**Proteome of SOX2/OCT4 reporter-positive and reporter-negative human MDA-MB-231 LM2 breast cancer cells with and without tetrathiomolybdate**

LM2 is a lung-metastatic derivative of the triple-negative breast cancer line MDA-MB-231. A SOX2/OCT4-responsive GFP reporter marks a small, highly invasive subpopulation. Reporter-positive and reporter-negative cells were sorted and cultured with or without 0.5 µM tetrathiomolybdate for 48 h before whole-cell proteomics. Tetrathiomolybdate is an oral copper chelator; copper is required by cytochrome c oxidase (Complex IV) and Cu/Zn superoxide dismutase.

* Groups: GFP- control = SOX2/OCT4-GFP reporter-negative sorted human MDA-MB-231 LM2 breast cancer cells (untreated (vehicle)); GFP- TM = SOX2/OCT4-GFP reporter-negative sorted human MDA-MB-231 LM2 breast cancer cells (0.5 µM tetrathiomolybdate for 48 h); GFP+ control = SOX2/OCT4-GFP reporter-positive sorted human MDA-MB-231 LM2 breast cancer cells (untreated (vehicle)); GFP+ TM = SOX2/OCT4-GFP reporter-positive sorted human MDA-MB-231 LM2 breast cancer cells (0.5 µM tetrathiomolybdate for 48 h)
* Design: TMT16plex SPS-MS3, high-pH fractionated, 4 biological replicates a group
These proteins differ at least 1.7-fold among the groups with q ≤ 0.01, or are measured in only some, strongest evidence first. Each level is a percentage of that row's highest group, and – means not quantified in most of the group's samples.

gene_name,name,GFP- control,GFP- TM,GFP+ control,GFP+ TM
ALDOC,Fructose-bisphosphate aldolase C,44,73,61,100
CST1,Cystatin-SN,37,76,63,100
SOD1,Superoxide dismutase [Cu-Zn],39,58,100,99
PLIN2,Perilipin-2,100,64,62,56
CYR61,CYR61 protein,51,70,94,100
SERPINE2,"cDNA FLJ51896, highly similar to Glia-derived nexin",55,75,78,100
PTGS2,Prostaglandin G/H synthase 2,50,65,87,100
LOX,Lysyl oxidase,52,66,72,100
COA6,Cytochrome c oxidase assembly factor 6 homolog,100,86,66,54
HLA-DRA,"HLA class II histocompatibility antigen, DR alpha chain",47,92,80,100
COX6B1,Cytochrome c oxidase subunit 6B1,100,94,61,57
SCD,Stearoyl-CoA desaturase,54,95,81,100
NDRG1,Transformation-related protein 14,54,74,92,100
PTGES,"HCG30600, isoform CRA_a",57,88,88,100

Hypoxia- and stress-responsive proteins such as ALDOC, NDRG1, LOX, PTGS2 and CYR61 peak in reporter-positive cells given tetrathiomolybdate. The Complex IV subunit COX6B1 and the assembly factor COA6 are lower in reporter-positive than in reporter-negative cells. Median levels of mitochondrial proteins as a whole also differ between the four groups, so single mitochondrial proteins should be read against that background.